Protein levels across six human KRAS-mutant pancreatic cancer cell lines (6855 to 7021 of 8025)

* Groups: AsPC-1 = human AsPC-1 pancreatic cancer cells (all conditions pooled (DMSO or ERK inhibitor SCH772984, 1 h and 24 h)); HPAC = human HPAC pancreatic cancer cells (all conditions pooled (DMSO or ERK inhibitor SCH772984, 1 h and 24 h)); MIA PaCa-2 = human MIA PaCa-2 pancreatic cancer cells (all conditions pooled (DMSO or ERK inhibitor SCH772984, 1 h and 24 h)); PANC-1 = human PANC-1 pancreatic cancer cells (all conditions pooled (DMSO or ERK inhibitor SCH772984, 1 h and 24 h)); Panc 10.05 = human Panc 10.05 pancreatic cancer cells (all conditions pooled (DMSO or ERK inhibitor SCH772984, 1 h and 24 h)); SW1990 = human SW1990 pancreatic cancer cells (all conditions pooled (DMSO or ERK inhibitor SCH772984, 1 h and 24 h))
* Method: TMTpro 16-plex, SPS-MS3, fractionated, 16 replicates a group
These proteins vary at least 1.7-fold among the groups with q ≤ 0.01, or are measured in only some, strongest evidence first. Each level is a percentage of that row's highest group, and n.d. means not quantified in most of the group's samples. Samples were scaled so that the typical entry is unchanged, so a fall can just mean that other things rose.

symbol,description,AsPC-1,HPAC,MIA PaCa-2,PANC-1,Panc 10.05,SW1990
PAFAH1B2,Platelet-activating factor acetylhydrolase IB subunit alpha2,49,88,44,100,40,67
MCTS1,Malignant T-cell-amplified sequence 1,47,46,69,71,100,40
HNRNPAB,Heterogeneous nuclear ribonucleoprotein A/B,64,57,100,60,98,40
MMS19,MMS19 nucleotide excision repair protein homolog,40,51,84,88,100,71
GET3,ATPase GET3,53,40,93,47,100,61
ALG3,"Dol-P-Man:Man(5)GlcNAc(2)-PP-Dol alpha-1,3-mannosyltransferase",45,51,40,100,68,56
EHMT2,Histone-lysine N-methyltransferase EHMT2,40,100,87,54,92,66
KPNA4,Importin subunit alpha-3,40,62,40,42,47,100
CACNA2D1,Voltage-dependent calcium channel subunit alpha-2/delta-1,40,100,n.d.,66,n.d.,44
PDPR,"Pyruvate dehydrogenase phosphatase regulatory subunit, mitochondrial",64,40,44,53,100,94
GIT1,ARF GTPase-activating protein GIT1,82,40,100,56,80,90
RAD18,E3 ubiquitin-protein ligase RAD18,64,100,32,78,86,85
AIDA,"Axin interactor, dorsalization-associated protein",100,44,40,57,87,80
USP8,Ubiquitin carboxyl-terminal hydrolase 8,62,57,63,100,64,40
EEF1A1/EEF1A1P5,Elongation factor 1-alpha 1,41,61,58,100,73,40
KHDRBS3,"KH domain-containing, RNA-binding, signal transduction-associated protein 3",n.d.,n.d.,n.d.,26,n.d.,100
SCFD1,Sec1 family domain-containing protein 1,66,88,55,40,66,100
MRPS14,Small ribosomal subunit protein uS14m,47,95,44,100,91,40
CLTC,Clathrin heavy chain 1,55,66,45,40,100,72
ENAH,Protein enabled homolog,50,57,100,88,40,49
COPS6,COP9 signalosome complex subunit 6,100,40,48,56,79,44
GTF3C1,General transcription factor 3C polypeptide 1,56,88,100,78,80,40
NAA25,"N-alpha-acetyltransferase 25, NatB auxiliary subunit",100,45,47,43,61,40
FOXK2,Forkhead box protein K2,n.d.,42,92,100,40,n.d.
PRMT6,Protein arginine N-methyltransferase 6,n.d.,88,100,64,40,49
RPP30,Ribonuclease P protein subunit p30,86,77,72,70,100,40
EXOC8,Exocyst complex component 8,42,67,42,53,100,40
EYA3,Protein phosphatase EYA3,53,63,40,100,58,76
TXNL1,Thioredoxin-like protein 1,40,91,100,59,44,48
TBCB,Tubulin-folding cofactor B,52,47,40,100,52,72
VCP,Transitional endoplasmic reticulum ATPase,85,86,40,68,52,100
SMARCA5,SWI/SNF-related matrix-associated actin-dependent regulator of chromatin subfamily A member 5,45,57,55,40,75,100
ZYX,Zyxin,40,85,68,54,72,100
EIF4E,Eukaryotic translation initiation factor 4E,81,90,68,40,87,100
YWHAH,14-3-3 protein eta,94,90,46,60,40,100
AGPAT5,1-acyl-sn-glycerol-3-phosphate acyltransferase epsilon,100,43,95,40,96,50
NCBP1,Nuclear cap-binding protein subunit 1,67,95,100,40,46,46
EIF5A/EIF5AL1,Eukaryotic translation initiation factor 5A-1,83,100,48,40,89,84
SRP54,Signal recognition particle subunit SRP54,80,79,61,62,41,100
TK1,"Thymidine kinase, cytosolic",18,45,38,23,50,100
REEP3,Receptor expression-enhancing protein 3,83,99,41,91,92,100
TMX2,Thioredoxin-related transmembrane protein 2,100,49,43,68,41,83
ABCD3,ATP-binding cassette sub-family D member 3,100,55,61,57,45,41
NUP155,Nuclear pore complex protein Nup155,49,100,79,45,85,41
GNPAT,Dihydroxyacetone phosphate acyltransferase,99,52,63,100,83,41
CLPP,"ATP-dependent Clp protease proteolytic subunit, mitochondrial",100,48,42,41,41,71
PCF11,Pre-mRNA cleavage complex 2 protein Pcf11,52,77,100,78,41,67
GAPVD1,GTPase-activating protein and VPS9 domain-containing protein 1,48,41,57,41,100,61
MTERF3,"Transcription termination factor 3, mitochondrial",41,48,79,100,74,42
EXOC2,Exocyst complex component 2,73,71,48,100,100,41
ZRANB2,Zinc finger Ran-binding domain-containing protein 2,41,52,59,79,43,100
PPP1R35,Protein phosphatase 1 regulatory subunit 35,n.d.,44,95,100,n.d.,40
PEX19,Peroxisomal biogenesis factor 19,79,44,100,90,60,41
AKT1,RAC-alpha serine/threonine-protein kinase,79,41,96,85,55,100
WIPF1,WAS/WASL-interacting protein family member 1,n.d.,n.d.,100,42,n.d.,41
ABCF3,ATP-binding cassette sub-family F member 3,53,41,72,100,46,72
COG8,Conserved oligomeric Golgi complex subunit 8,65,61,41,90,56,100
PARS2,"Probable proline--tRNA ligase, mitochondrial",66,47,41,41,100,n.d.
RPL12,Large ribosomal subunit protein uL11,100,45,41,60,77,66
NEU1,Sialidase-1,n.d.,51,45,100,75,30
DBNL,Drebrin-like protein,100,67,46,66,41,67
PRUNE1,Exopolyphosphatase PRUNE1,44,100,77,78,68,41
CYB5R4,Cytochrome b5 reductase 4,69,94,100,41,53,n.d.
PEPD,Xaa-Pro dipeptidase,41,52,54,60,100,42
CHD8,Chromodomain-helicase-DNA-binding protein 8,59,47,90,41,41,100
SCFD2,Sec1 family domain-containing protein 2,47,100,76,41,61,51
USP39,Ubiquitin carboxyl-terminal hydrolase 39,43,100,89,68,62,41
STXBP3,Syntaxin-binding protein 3,84,67,100,46,96,41
USP5,Ubiquitin carboxyl-terminal hydrolase 5,41,100,64,63,56,70
CDC5L,Cell division cycle 5-like protein,41,59,56,82,65,100
IGBP1,Immunoglobulin-binding protein 1,85,47,100,98,64,41
HNRNPH1,Heterogeneous nuclear ribonucleoprotein H,49,65,100,41,43,84
SCAF11,Protein SCAF11,78,74,41,50,45,100
UIMC1,BRCA1-A complex subunit RAP80,69,65,66,45,41,100
LZIC,Protein LZIC,41,98,99,100,43,69
PRDX4,Peroxiredoxin-4,41,69,92,54,100,70
BCKDHA,"2-oxoisovalerate dehydrogenase subunit alpha, mitochondrial",55,86,95,50,100,41
EIF4A3,Eukaryotic initiation factor 4A-III,41,84,62,46,61,100
PGP,Glycerol-3-phosphate phosphatase,68,63,79,71,100,41
CBS,Cystathionine beta-synthase,n.d.,n.d.,100,50,n.d.,32
TSNAX,Translin-associated protein X,61,47,68,100,41,48
RPRD1B,Regulation of nuclear pre-mRNA domain-containing protein 1B,60,100,41,53,77,75
SEPHS1,"Selenide, water dikinase 1",100,57,68,41,78,74
ECT2,Protein ECT2,51,77,60,25,83,100
RAF1,RAF proto-oncogene serine/threonine-protein kinase,41,80,55,100,45,82
CDKN2B/CDKN2A,Cyclin-dependent kinase 4 inhibitor B,23,100,n.d.,n.d.,31,n.d.
NELFCD,Negative elongation factor C/D,89,53,45,45,100,41
PAK1,Serine/threonine-protein kinase PAK 1,67,64,41,66,100,52
WAPL,Wings apart-like protein homolog,47,82,72,94,100,41
TAB1,TGF-beta-activated kinase 1 and MAP3K7-binding protein 1,55,87,41,81,45,100
PPM1G,Protein phosphatase 1G,46,77,100,71,94,41
SEC24C,Protein transport protein Sec24C,50,47,41,100,58,83
CAP1,Adenylyl cyclase-associated protein 1,41,80,58,85,56,100
NCEH1,Neutral cholesterol ester hydrolase 1,47,41,43,58,61,100
MPHOSPH8,M-phase phosphoprotein 8,100,90,73,69,41,59
RTF1,RNA polymerase-associated protein RTF1 homolog,41,49,100,81,44,48
POLR1B,DNA-directed RNA polymerase I subunit RPA2,51,100,41,50,63,43
IRF2BP2,Interferon regulatory factor 2-binding protein 2,48,100,71,53,41,63
RBBP5,Retinoblastoma-binding protein 5,41,82,100,69,85,44
RRM1,Ribonucleoside-diphosphate reductase large subunit,52,33,55,37,100,57
FOXA1,Hepatocyte nuclear factor 3-alpha,n.d.,100,n.d.,n.d.,32,29
THOC3,THO complex subunit 3,100,48,96,41,60,46
PPA2,"Inorganic pyrophosphatase 2, mitochondrial",87,100,78,41,53,44
LUC7L,Putative RNA-binding protein Luc7-like 1,57,84,58,100,41,67
ERAL1,"GTPase Era, mitochondrial",65,60,100,41,60,41
IMP4,U3 small nucleolar ribonucleoprotein protein IMP4,52,78,100,78,41,63
METAP2,Methionine aminopeptidase 2,56,41,77,100,77,43
LNPEP,Leucyl-cystinyl aminopeptidase,91,69,41,60,100,61
RNF187,E3 ubiquitin-protein ligase RNF187,n.d.,73,50,41,67,100
CCT8,T-complex protein 1 subunit theta,47,57,50,64,41,100
NLN,"Neurolysin, mitochondrial",82,100,71,41,89,62
AAR2,Protein AAR2 homolog,100,74,81,87,43,41
CPNE3,Copine-3,50,58,41,63,75,100
YBX3,Y-box-binding protein 3,42,41,100,51,62,78
UMPS,Uridine 5'-monophosphate synthase,42,51,76,100,41,55
ATP6V1A,V-type proton ATPase catalytic subunit A,71,54,41,45,100,56
MED22,Mediator of RNA polymerase II transcription subunit 22,85,78,41,57,100,44
LDB1,LIM domain-binding protein 1,n.d.,n.d.,100,30,n.d.,47
CDC25B,M-phase inducer phosphatase 2,21,100,35,27,n.d.,n.d.
PHACTR4,Phosphatase and actin regulator 4,59,60,41,100,79,46
DLST,"Dihydrolipoyllysine-residue succinyltransferase component of 2-oxoglutarate dehydrogenase complex, mitochondrial",79,42,42,43,62,100
COG2,Conserved oligomeric Golgi complex subunit 2,97,100,55,82,42,62
RBM6,RNA-binding protein 6,42,65,57,100,48,42
RPS28,Small ribosomal subunit protein eS28,42,45,52,65,42,100
VPS36,Vacuolar protein-sorting-associated protein 36,100,90,47,78,42,74
GATD3,"Glutamine amidotransferase-like class 1 domain-containing protein 3, mitochondrial",72,42,89,79,63,100
PRPF31,U4/U6 small nuclear ribonucleoprotein Prp31,60,72,100,46,57,42
RCN2,Reticulocalbin-2,42,70,42,100,45,45
POLR2D,DNA-directed RNA polymerase II subunit RPB4,42,100,55,95,59,62
CNPY3,Protein canopy homolog 3,56,87,79,80,100,42
ZC3H15,Zinc finger CCCH domain-containing protein 15,58,42,100,93,49,42
SUPT6H,Transcription elongation factor SPT6,42,64,58,68,84,100
UBE2K,Ubiquitin-conjugating enzyme E2 K,87,42,75,59,100,99
NAA50,N-alpha-acetyltransferase 50,53,42,69,58,97,100
SARS1,"Serine--tRNA ligase, cytoplasmic",100,56,73,53,42,67
NYNRIN,Protein NYNRIN,n.d.,22,n.d.,n.d.,100,n.d.
FLII,Protein flightless-1 homolog,56,67,42,70,100,67
COPG1,Coatomer subunit gamma-1,100,85,42,75,86,97
ATPAF1,ATP synthase mitochondrial F1 complex assembly factor 1,51,100,82,61,42,56
XPOT,Exportin-T,44,42,48,63,100,46
TIPRL,TIP41-like protein,72,100,79,53,42,68
ARMC8,Armadillo repeat-containing protein 8,53,100,42,99,97,87
RUNX2,Runt-related transcription factor 2,n.d.,57,n.d.,34,n.d.,100
STX2,Syntaxin-2,54,n.d.,88,100,n.d.,42
NUCB1,Nucleobindin-1,69,100,42,49,54,80
SRP19,Signal recognition particle 19 kDa protein,100,96,71,42,85,53
DLD,"Dihydrolipoyl dehydrogenase, mitochondrial",100,56,64,96,60,42
PCGF5,Polycomb group RING finger protein 5,n.d.,n.d.,n.d.,n.d.,31,100
SHANK2,SH3 and multiple ankyrin repeat domains protein 2,n.d.,38,n.d.,84,100,90
UBE2Q1,Ubiquitin-conjugating enzyme E2 Q1,100,54,53,70,94,42
TMOD3,Tropomodulin-3,54,51,42,49,66,100
DYSF,Dysferlin,n.d.,n.d.,n.d.,30,100,90
TXNDC9,Thioredoxin domain-containing protein 9,79,59,74,41,83,100
RAB13,Ras-related protein Rab-13,100,77,54,42,93,44
POMK,Protein O-mannose kinase,42,100,47,62,n.d.,47
CDK9,Cyclin-dependent kinase 9,42,100,82,63,86,52
EPN2,Epsin-2,42,69,45,100,73,56
SF3A2,Splicing factor 3A subunit 2,100,62,80,69,42,96
MATR3,Matrin-3,73,68,100,42,64,70
HDAC2,Histone deacetylase 2,42,65,88,60,100,72
MCCC2,"Methylcrotonoyl-CoA carboxylase beta chain, mitochondrial",92,55,100,58,78,42
SART3,"Spliceosome associated factor 3, U4/U6 recycling protein",100,42,65,64,42,42
DPP8,Dipeptidyl peptidase 8,98,69,42,82,90,100
ERGIC3,Endoplasmic reticulum-Golgi intermediate compartment protein 3,100,71,42,70,94,92
AIMP2,Aminoacyl tRNA synthase complex-interacting multifunctional protein 2,48,42,49,75,100,56
SKIC3,Superkiller complex protein 3,59,46,n.d.,81,100,42
CDC27,Cell division cycle protein 27 homolog,42,100,89,91,94,72